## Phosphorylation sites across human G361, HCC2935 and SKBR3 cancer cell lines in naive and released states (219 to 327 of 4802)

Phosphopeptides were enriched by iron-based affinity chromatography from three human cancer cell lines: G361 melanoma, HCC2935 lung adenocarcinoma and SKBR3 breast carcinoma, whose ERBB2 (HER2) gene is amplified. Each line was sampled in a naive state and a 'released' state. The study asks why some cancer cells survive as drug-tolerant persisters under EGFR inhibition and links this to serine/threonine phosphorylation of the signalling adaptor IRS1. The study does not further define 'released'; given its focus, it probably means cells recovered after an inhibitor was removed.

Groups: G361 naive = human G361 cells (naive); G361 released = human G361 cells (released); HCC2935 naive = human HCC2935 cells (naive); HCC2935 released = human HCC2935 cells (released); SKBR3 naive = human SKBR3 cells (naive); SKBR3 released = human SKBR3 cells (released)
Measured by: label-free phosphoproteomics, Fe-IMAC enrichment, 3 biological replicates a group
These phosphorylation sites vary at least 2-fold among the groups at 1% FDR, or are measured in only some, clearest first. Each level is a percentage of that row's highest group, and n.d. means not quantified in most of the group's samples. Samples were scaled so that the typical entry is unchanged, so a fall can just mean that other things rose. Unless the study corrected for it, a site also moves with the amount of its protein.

Inositol-trisphosphate 3-kinase B (ITPKB S43) [P27987]: G361 naive = 100, G361 released = 88, HCC2935 naive = 7, HCC2935 released = 9, SKBR3 naive = n.d., SKBR3 released = n.d.; Specifically androgen-regulated gene protein (SARG T507) [Q9BW04]: G361 naive = n.d., G361 released = n.d., HCC2935 naive = 90, HCC2935 released = 100, SKBR3 naive = 5, SKBR3 released = 9; Junctional cadherin 5-associated protein (JCAD S757) [Q9P266]: G361 naive = 4, G361 released = 5, HCC2935 naive = 62, HCC2935 released = 100, SKBR3 naive = n.d., SKBR3 released = n.d.; SWI/SNF-related matrix-associated actin-dependent regulator of chromatin subfamily A member 2 (SMARCA2 S1377) [P51531]: G361 naive = 95, G361 released = 100, HCC2935 naive = 62, HCC2935 released = 50, SKBR3 naive = n.d., SKBR3 released = 5; Phosphoglucomutase-like protein 5 (PGM5 S122) [Q15124]: G361 naive = 6, G361 released = 6, HCC2935 naive = 2, HCC2935 released = 8, SKBR3 naive = 44, SKBR3 released = 100; Sciellin (SCEL S68) [O95171]: G361 naive = n.d., G361 released = n.d., HCC2935 naive = 100, HCC2935 released = 56, SKBR3 naive = 1, SKBR3 released = 3; PALM2-AKAP2 fusion protein (PALM2AKAP2 S951) [Q9Y2D5]: G361 naive = 61, G361 released = 58, HCC2935 naive = 100, HCC2935 released = 100, SKBR3 naive = 10, SKBR3 released = 8; PDZ and LIM domain protein 5 (PDLIM5 S111) [Q96HC4]: G361 naive = 8, G361 released = 8, HCC2935 naive = 89, HCC2935 released = 100, SKBR3 naive = 44, SKBR3 released = 51; LIM domain only protein 7 (LMO7 S1493) [Q8WWI1]: G361 naive = 4, G361 released = n.d., HCC2935 naive = 85, HCC2935 released = 100, SKBR3 naive = 4, SKBR3 released = 6; A-kinase anchor protein 12 (AKAP12 S1331) [Q02952]: G361 naive = 93, G361 released = 100, HCC2935 naive = n.d., HCC2935 released = 5, SKBR3 naive = n.d., SKBR3 released = n.d.; Sodium bicarbonate cotransporter 3 (SLC4A7 S84) [Q9Y6M7]: G361 naive = 100, G361 released = 100, HCC2935 naive = n.d., HCC2935 released = 6, SKBR3 naive = 62, SKBR3 released = 36; Specifically androgen-regulated gene protein (SARG T456) [Q9BW04]: G361 naive = n.d., G361 released = n.d., HCC2935 naive = 99, HCC2935 released = 100, SKBR3 naive = 9, SKBR3 released = 12; SMC5-SMC6 complex localization factor protein 2 (SLF2 S701) [Q8IX21]: G361 naive = 73, G361 released = 53, HCC2935 naive = 100, HCC2935 released = 78, SKBR3 naive = 11, SKBR3 released = 17; Myosin-10 (MYH10 S1956) [P35580]: G361 naive = 100, G361 released = 97, HCC2935 naive = 19, HCC2935 released = 6, SKBR3 naive = 2, SKBR3 released = 4; Neuroblast differentiation-associated protein AHNAK (AHNAK S5830) [Q09666]: G361 naive = 7, G361 released = 3, HCC2935 naive = 20, HCC2935 released = 17, SKBR3 naive = 62, SKBR3 released = 100; Microtubule-associated protein 2 (MAP2 T1649) [P11137]: G361 naive = 6, G361 released = 7, HCC2935 naive = 100, HCC2935 released = 96, SKBR3 naive = n.d., SKBR3 released = 4; Protein AHNAK2 (AHNAK2 S593) [Q8IVF2]: G361 naive = 6, G361 released = 4, HCC2935 naive = 96, HCC2935 released = 100, SKBR3 naive = n.d., SKBR3 released = n.d.; 182 kDa tankyrase-1-binding protein (TNKS1BP1 S435) [Q9C0C2]: G361 naive = 9, G361 released = 7, HCC2935 naive = 100, HCC2935 released = 84, SKBR3 naive = 54, SKBR3 released = 53; SWI/SNF-related matrix-associated actin-dependent regulator of chromatin subfamily A member 1 (SMARCA1 S119) [P28370]: G361 naive = n.d., G361 released = 100, HCC2935 naive = 56, HCC2935 released = 69, SKBR3 naive = 5, SKBR3 released = n.d.; Specifically androgen-regulated gene protein (SARG T471) [Q9BW04]: G361 naive = n.d., G361 released = n.d., HCC2935 naive = 69, HCC2935 released = 100, SKBR3 naive = 5, SKBR3 released = 5.
Stromal interaction molecule 1 (STIM1 S512) [Q13586]: G361 naive = 9, G361 released = 8, HCC2935 naive = 79, HCC2935 released = 100, SKBR3 naive = 43, SKBR3 released = 43; Alpha-adducin (ADD1 S358) [P35611]: G361 naive = 100, G361 released = 79, HCC2935 naive = 43, HCC2935 released = 54, SKBR3 naive = 20, SKBR3 released = 12; Junctophilin-1 (JPH1 T448) [Q9HDC5]: G361 naive = 12, G361 released = 8, HCC2935 naive = 7, HCC2935 released = 6, SKBR3 naive = 73, SKBR3 released = 100; MARVEL domain-containing protein 2 (MARVELD2 S161) [Q8N4S9]: G361 naive = 8, G361 released = n.d., HCC2935 naive = 91, HCC2935 released = 100, SKBR3 naive = 24, SKBR3 released = 28; Insulin receptor substrate 2 (IRS2 S306) [Q9Y4H2]: G361 naive = 96, G361 released = 100, HCC2935 naive = n.d., HCC2935 released = 3, SKBR3 naive = n.d., SKBR3 released = n.d.; Dedicator of cytokinesis protein 5 (DOCK5 S1766) [Q9H7D0]: G361 naive = 13, G361 released = 12, HCC2935 naive = 69, HCC2935 released = 100, SKBR3 naive = 86, SKBR3 released = 78; Unconventional myosin-X (MYO10 T1158) [Q9HD67]: G361 naive = 100, G361 released = 100, HCC2935 naive = 32, HCC2935 released = 41, SKBR3 naive = 7, SKBR3 released = 8; 182 kDa tankyrase-1-binding protein (TNKS1BP1 S1024) [Q9C0C2]: G361 naive = 12, G361 released = 8, HCC2935 naive = 81, HCC2935 released = 100, SKBR3 naive = 42, SKBR3 released = 39; Neurobeachin-like protein 2 (NBEAL2 S2739) [Q6ZNJ1]: G361 naive = 5, G361 released = 4, HCC2935 naive = 12, HCC2935 released = 13, SKBR3 naive = 99, SKBR3 released = 100; Fatty acid synthase (FASN S207) [P49327]: G361 naive = 18, G361 released = 15, HCC2935 naive = n.d., HCC2935 released = 10, SKBR3 naive = 100, SKBR3 released = 79; Plectin (PLEC S1047) [Q15149]: G361 naive = n.d., G361 released = 5, HCC2935 naive = 78, HCC2935 released = 100, SKBR3 naive = 11, SKBR3 released = 14; Nardilysin (NRDC S94) [O43847]: G361 naive = 13, G361 released = 12, HCC2935 naive = 13, HCC2935 released = 13, SKBR3 naive = 78, SKBR3 released = 100; Mitotic checkpoint serine/threonine-protein kinase BUB1 beta (BUB1B S670) [O60566]: G361 naive = n.d., G361 released = 8, HCC2935 naive = 100, HCC2935 released = 82, SKBR3 naive = 46, SKBR3 released = 41; Ras and Rab interactor 1 (RIN1 S337) [Q13671]: G361 naive = 90, G361 released = 100, HCC2935 naive = 52, HCC2935 released = 33, SKBR3 naive = n.d., SKBR3 released = 2; Golgi reassembly-stacking protein 2 (GORASP2 S451) [Q9H8Y8]: G361 naive = 2, G361 released = 4, HCC2935 naive = 100, HCC2935 released = 80, SKBR3 naive = 44, SKBR3 released = 48; Receptor tyrosine-protein kinase erbB-2 (ERBB2 S1174) [P04626]: G361 naive = n.d., G361 released = n.d., HCC2935 naive = n.d., HCC2935 released = 2, SKBR3 naive = 100, SKBR3 released = 68; Protein phosphatase 1H (PPM1H S124) [Q9ULR3]: G361 naive = 20, G361 released = 19, HCC2935 naive = 7, HCC2935 released = n.d., SKBR3 naive = 73, SKBR3 released = 100; Vinexin (SORBS3 S544) [O60504]: G361 naive = 40, G361 released = 36, HCC2935 naive = 91, HCC2935 released = 100, SKBR3 naive = 15, SKBR3 released = 7; Polymeric immunoglobulin receptor (PIGR S735) [P01833]: G361 naive = n.d., G361 released = n.d., HCC2935 naive = 59, HCC2935 released = 100, SKBR3 naive = 12, SKBR3 released = 6; Plectin (PLEC S1435) [Q15149]: G361 naive = 11, G361 released = 12, HCC2935 naive = 79, HCC2935 released = 100, SKBR3 naive = 15, SKBR3 released = 18.
SPATS2-like protein (SPATS2L S135) [Q9NUQ6]: G361 naive = 4, G361 released = n.d., HCC2935 naive = 73, HCC2935 released = 100, SKBR3 naive = n.d., SKBR3 released = n.d.; LIM domain-containing protein 2 (LIMD2 S29) [Q9BT23]: G361 naive = 100, G361 released = 91, HCC2935 naive = 5, HCC2935 released = 10, SKBR3 naive = n.d., SKBR3 released = n.d.; Disks large homolog 5 (DLG5 T1011) [Q8TDM6]: G361 naive = 13, G361 released = 8, HCC2935 naive = 91, HCC2935 released = 100, SKBR3 naive = 73, SKBR3 released = 72; Protein AHNAK2 (AHNAK2 S260) [Q8IVF2]: G361 naive = 7, G361 released = 5, HCC2935 naive = 81, HCC2935 released = 100, SKBR3 naive = n.d., SKBR3 released = n.d.; E3 ubiquitin-protein ligase DTX3L (DTX3L S532) [Q8TDB6]: G361 naive = 10, G361 released = 12, HCC2935 naive = 90, HCC2935 released = 100, SKBR3 naive = n.d., SKBR3 released = 6; Plectin (PLEC S4389) [Q15149]: G361 naive = 12, G361 released = 11, HCC2935 naive = 85, HCC2935 released = 100, SKBR3 naive = 32, SKBR3 released = 37; Bridge-like lipid transfer protein family member 3B (BLTP3B S989) [A0JNW5]: G361 naive = 8, G361 released = 9, HCC2935 naive = 15, HCC2935 released = 17, SKBR3 naive = 94, SKBR3 released = 100; FYVE, RhoGEF and PH domain-containing protein 6 (FGD6 S515) [Q6ZV73]: G361 naive = n.d., G361 released = 5, HCC2935 naive = 87, HCC2935 released = 100, SKBR3 naive = 24, SKBR3 released = 27; Rab11 family-interacting protein 5 (RAB11FIP5 S307) [Q9BXF6]: G361 naive = 28, G361 released = 25, HCC2935 naive = 70, HCC2935 released = 100, SKBR3 naive = 10, SKBR3 released = 14; Plectin (PLEC S1721) [Q15149]: G361 naive = 3, G361 released = 3, HCC2935 naive = 59, HCC2935 released = 100, SKBR3 naive = 24, SKBR3 released = 28; Transmembrane and coiled-coil domain protein 3 (TMCC3 S216) [Q9ULS5]: G361 naive = 16, G361 released = 17, HCC2935 naive = 10, HCC2935 released = 8, SKBR3 naive = 100, SKBR3 released = 78; Elongation factor 2 (EEF2 T59) [P13639]: G361 naive = 63, G361 released = 100, HCC2935 naive = 3, HCC2935 released = 1, SKBR3 naive = 9, SKBR3 released = 66; Thymidine kinase, cytosolic (TK1 S231) [P04183]: G361 naive = 7, G361 released = 7, HCC2935 naive = n.d., HCC2935 released = n.d., SKBR3 naive = 100, SKBR3 released = 98; Brefeldin A-inhibited guanine nucleotide-exchange protein 3 (ARFGEF3 S2061) [Q5TH69]: G361 naive = n.d., G361 released = 2, HCC2935 naive = 38, HCC2935 released = 22, SKBR3 naive = 70, SKBR3 released = 100; Neural proliferation differentiation and control protein 1 (NPDC1 S229) [Q9NQX5]: G361 naive = 11, G361 released = 10, HCC2935 naive = 45, HCC2935 released = 55, SKBR3 naive = 33, SKBR3 released = 100; Breast carcinoma-amplified sequence 1 (BCAS1 S296) [O75363]: G361 naive = n.d., G361 released = n.d., HCC2935 naive = n.d., HCC2935 released = 3, SKBR3 naive = 100, SKBR3 released = 78; Coiled-coil domain-containing protein 85C (CCDC85C S246) [A6NKD9]: G361 naive = 11, G361 released = 9, HCC2935 naive = 100, HCC2935 released = 83, SKBR3 naive = 17, SKBR3 released = 17; Uncharacterized protein MISP3 (MISP3 S91) [Q96FF7]: G361 naive = 4, G361 released = 4, HCC2935 naive = 100, HCC2935 released = 81, SKBR3 naive = n.d., SKBR3 released = n.d.; Forkhead box protein K1 (FOXK1 T436) [P85037]: G361 naive = 89, G361 released = 100, HCC2935 naive = 11, HCC2935 released = 12, SKBR3 naive = 14, SKBR3 released = 16; TSC22 domain family protein 4 (TSC22D4 S165) [Q9Y3Q8]: G361 naive = 100, G361 released = 84, HCC2935 naive = 28, HCC2935 released = 20, SKBR3 naive = 8, SKBR3 released = 7.
Vesicle-trafficking protein SEC22b (SEC22B S137) [O75396]: G361 naive = 8, G361 released = 7, HCC2935 naive = 4, HCC2935 released = 10, SKBR3 naive = 48, SKBR3 released = 100; Adenylyl cyclase-associated protein 2 (CAP2 S309) [P40123]: G361 naive = n.d., G361 released = n.d., HCC2935 naive = n.d., HCC2935 released = 3, SKBR3 naive = 100, SKBR3 released = 100; Transmembrane protein 201 (TMEM201 S441) [Q5SNT2]: G361 naive = 100, G361 released = 89, HCC2935 naive = 13, HCC2935 released = 9, SKBR3 naive = 44, SKBR3 released = 53; Myc box-dependent-interacting protein 1 (BIN1 T323) [O00499]: G361 naive = 14, G361 released = 11, HCC2935 naive = 100, HCC2935 released = 66, SKBR3 naive = 15, SKBR3 released = 14; Disks large homolog 5 (DLG5 S1021) [Q8TDM6]: G361 naive = 8, G361 released = 7, HCC2935 naive = 67, HCC2935 released = 64, SKBR3 naive = 100, SKBR3 released = 97; RNA-binding motif, single-stranded-interacting protein 2 (RBMS2 S106) [Q15434]: G361 naive = 9, G361 released = 8, HCC2935 naive = 100, HCC2935 released = 87, SKBR3 naive = 16, SKBR3 released = 13; Epiplakin (EPPK1 S2718) [P58107]: G361 naive = n.d., G361 released = n.d., HCC2935 naive = n.d., HCC2935 released = 4, SKBR3 naive = 97, SKBR3 released = 100; ETS domain-containing transcription factor ERF (ERF S489) [P50548]: G361 naive = 79, G361 released = 100, HCC2935 naive = 11, HCC2935 released = 9, SKBR3 naive = 13, SKBR3 released = 16; Mitochondrial fission regulator 1-like (MTFR1L S238) [Q9H019]: G361 naive = 100, G361 released = 71, HCC2935 naive = 9, HCC2935 released = 15, SKBR3 naive = 5, SKBR3 released = 4; Sodium-dependent neutral amino acid transporter B(0)AT2 (SLC6A15 S701) [Q9H2J7]: G361 naive = 81, G361 released = 100, HCC2935 naive = n.d., HCC2935 released = n.d., SKBR3 naive = 6, SKBR3 released = 7; Rho GTPase-activating protein 21 (ARHGAP21 S616) [Q5T5U3]: G361 naive = 100, G361 released = 84, HCC2935 naive = 46, HCC2935 released = 36, SKBR3 naive = 10, SKBR3 released = 6; Centriole and centriolar satellite protein OFD1 (OFD1 S762) [O75665]: G361 naive = 9, G361 released = 11, HCC2935 naive = 81, HCC2935 released = 100, SKBR3 naive = 25, SKBR3 released = 21; 182 kDa tankyrase-1-binding protein (TNKS1BP1 S1533) [Q9C0C2]: G361 naive = 10, G361 released = 13, HCC2935 naive = 100, HCC2935 released = 97, SKBR3 naive = 52, SKBR3 released = 49; Phosphoprotein associated with glycosphingolipid-enriched microdomains 1 (PAG1 S229) [Q9NWQ8]: G361 naive = 84, G361 released = 100, HCC2935 naive = n.d., HCC2935 released = 3, SKBR3 naive = n.d., SKBR3 released = n.d.; Ribonucleoside-diphosphate reductase subunit M2 (RRM2 S20) [P31350]: G361 naive = 5, G361 released = 6, HCC2935 naive = 100, HCC2935 released = 29, SKBR3 naive = 39, SKBR3 released = 37; Catenin delta-1 (CTNND1 S269) [O60716]: G361 naive = 9, G361 released = 6, HCC2935 naive = 89, HCC2935 released = 100, SKBR3 naive = 46, SKBR3 released = 36; Rap1 GTPase-activating protein 1 (RAP1GAP S499) [P47736]: G361 naive = 36, G361 released = 21, HCC2935 naive = 14, HCC2935 released = 10, SKBR3 naive = 87, SKBR3 released = 100; Nibrin (NBN S432) [O60934]: G361 naive = 13, G361 released = 8, HCC2935 naive = 16, HCC2935 released = 20, SKBR3 naive = 100, SKBR3 released = 98; C-Maf-inducing protein (CMIP S377) [Q8IY22]: G361 naive = 12, G361 released = 6, HCC2935 naive = 100, HCC2935 released = n.d., SKBR3 naive = 15, SKBR3 released = 15; Junctophilin-1 (JPH1 S220) [Q9HDC5]: G361 naive = 7, G361 released = 2, HCC2935 naive = 4, HCC2935 released = 5, SKBR3 naive = 67, SKBR3 released = 100.
Palladin (PALLD S1121) [Q8WX93]: G361 naive = 13, G361 released = 10, HCC2935 naive = 63, HCC2935 released = 100, SKBR3 naive = 9, SKBR3 released = 5; Transmembrane and coiled-coil domains protein 2 (TMCC2 S438) [O75069]: G361 naive = 17, G361 released = 18, HCC2935 naive = 10, HCC2935 released = 8, SKBR3 naive = 100, SKBR3 released = 76; Kelch-like protein 22 (KLHL22 T605) [Q53GT1]: G361 naive = 24, G361 released = 20, HCC2935 naive = 64, HCC2935 released = 100, SKBR3 naive = 11, SKBR3 released = 12; CREB-regulated transcription coactivator 3 (CRTC3 S329) [Q6UUV7]: G361 naive = 13, G361 released = 12, HCC2935 naive = 94, HCC2935 released = 100, SKBR3 naive = 40, SKBR3 released = 24; BAR/IMD domain-containing adapter protein 2-like 1 (BAIAP2L1 S331) [Q9UHR4]: G361 naive = 12, G361 released = 15, HCC2935 naive = 100, HCC2935 released = 83, SKBR3 naive = 94, SKBR3 released = 84; Triosephosphate isomerase (TPI1 S21) [P60174]: G361 naive = 10, G361 released = 10, HCC2935 naive = 9, HCC2935 released = 8, SKBR3 naive = 86, SKBR3 released = 100; Sciellin (SCEL S289) [O95171]: G361 naive = n.d., G361 released = n.d., HCC2935 naive = 100, HCC2935 released = 99, SKBR3 naive = 2, SKBR3 released = n.d.; DNA damage-binding protein 2 (DDB2 S24) [Q92466]: G361 naive = 89, G361 released = 100, HCC2935 naive = 54, HCC2935 released = 22, SKBR3 naive = 5, SKBR3 released = 7; Inositol-trisphosphate 3-kinase B (ITPKB T33) [P27987]: G361 naive = 100, G361 released = 83, HCC2935 naive = 6, HCC2935 released = 8, SKBR3 naive = n.d., SKBR3 released = n.d.; Band 4.1-like protein 1 (EPB41L1 S650) [Q9H4G0]: G361 naive = 1, G361 released = 2, HCC2935 naive = 56, HCC2935 released = 100, SKBR3 naive = 9, SKBR3 released = 13; Hyccin 2 (HYCC2 S321) [Q8IXS8]: G361 naive = 8, G361 released = 7, HCC2935 naive = 53, HCC2935 released = 55, SKBR3 naive = 93, SKBR3 released = 100; Disintegrin and metalloproteinase domain-containing protein 17 (ADAM17 S791) [P78536]: G361 naive = 6, G361 released = 7, HCC2935 naive = 61, HCC2935 released = 100, SKBR3 naive = 31, SKBR3 released = 34; Transcription factor Jun (JUN/JUND S73) [P05412]: G361 naive = 11, G361 released = 8, HCC2935 naive = 100, HCC2935 released = 79, SKBR3 naive = 38, SKBR3 released = 52; Disabled homolog 2 (DAB2 S401) [P98082]: G361 naive = 100, G361 released = 75, HCC2935 naive = 8, HCC2935 released = 15, SKBR3 naive = n.d., SKBR3 released = n.d.; 182 kDa tankyrase-1-binding protein (TNKS1BP1 S836) [Q9C0C2]: G361 naive = n.d., G361 released = 8, HCC2935 naive = 46, HCC2935 released = 56, SKBR3 naive = 93, SKBR3 released = 100; Plakophilin-2 (PKP2 S251) [Q99959]: G361 naive = n.d., G361 released = n.d., HCC2935 naive = 35, HCC2935 released = 100, SKBR3 naive = 6, SKBR3 released = n.d.; Protein DOP1B (DOP1B S597) [Q9Y3R5]: G361 naive = 9, G361 released = 6, HCC2935 naive = n.d., HCC2935 released = n.d., SKBR3 naive = 100, SKBR3 released = 97; [F-actin]-monooxygenase MICAL1 (MICAL1 S617) [Q8TDZ2]: G361 naive = n.d., G361 released = 100, HCC2935 naive = 1, HCC2935 released = n.d., SKBR3 naive = n.d., SKBR3 released = n.d.; Catenin delta-1 (CTNND1 S847) [O60716]: G361 naive = n.d., G361 released = n.d., HCC2935 naive = 83, HCC2935 released = 100, SKBR3 naive = 6, SKBR3 released = 6; CBP80/20-dependent translation initiation factor (CTIF S18) [O43310]: G361 naive = 99, G361 released = 100, HCC2935 naive = 9, HCC2935 released = 14, SKBR3 naive = 48, SKBR3 released = 38.
Paxillin (PXN S106) [P49023]: G361 naive = 9, G361 released = 7, HCC2935 naive = 55, HCC2935 released = 100, SKBR3 naive = 16, SKBR3 released = n.d.; Inositol 1,4,5-trisphosphate-gated calcium channel ITPR3 (ITPR3 S2670) [Q14573]: G361 naive = 6, G361 released = 7, HCC2935 naive = 100, HCC2935 released = 69, SKBR3 naive = 18, SKBR3 released = 28; NHS-like protein 3 (NHSL3 S862) [Q9P206]: G361 naive = n.d., G361 released = 1, HCC2935 naive = 24, HCC2935 released = 23, SKBR3 naive = 100, SKBR3 released = 84; Catenin delta-1 (CTNND1 S349) [O60716]: G361 naive = 22, G361 released = 22, HCC2935 naive = 99, HCC2935 released = 100, SKBR3 naive = 12, SKBR3 released = 8; [F-actin]-monooxygenase MICAL1 (MICAL1 S810) [Q8TDZ2]: G361 naive = 53, G361 released = 100, HCC2935 naive = n.d., HCC2935 released = n.d., SKBR3 naive = 2, SKBR3 released = 1; Serine/threonine-protein kinase PAK 1 (PAK1 T212) [Q13153]: G361 naive = 41, G361 released = 34, HCC2935 naive = 100, HCC2935 released = 93, SKBR3 naive = 9, SKBR3 released = n.d.; Rho GTPase-activating protein 45 (ARHGAP45 S23) [Q92619]: G361 naive = 100, G361 released = 90, HCC2935 naive = 7, HCC2935 released = n.d., SKBR3 naive = n.d., SKBR3 released = n.d.; Band 4.1-like protein 1 (EPB41L1 S541) [Q9H4G0]: G361 naive = 4, G361 released = 4, HCC2935 naive = 80, HCC2935 released = 100, SKBR3 naive = 24, SKBR3 released = 13; Protein enabled homolog (ENAH S508) [Q8N8S7]: G361 naive = 3, G361 released = 2, HCC2935 naive = 43, HCC2935 released = 39, SKBR3 naive = 100, SKBR3 released = 87.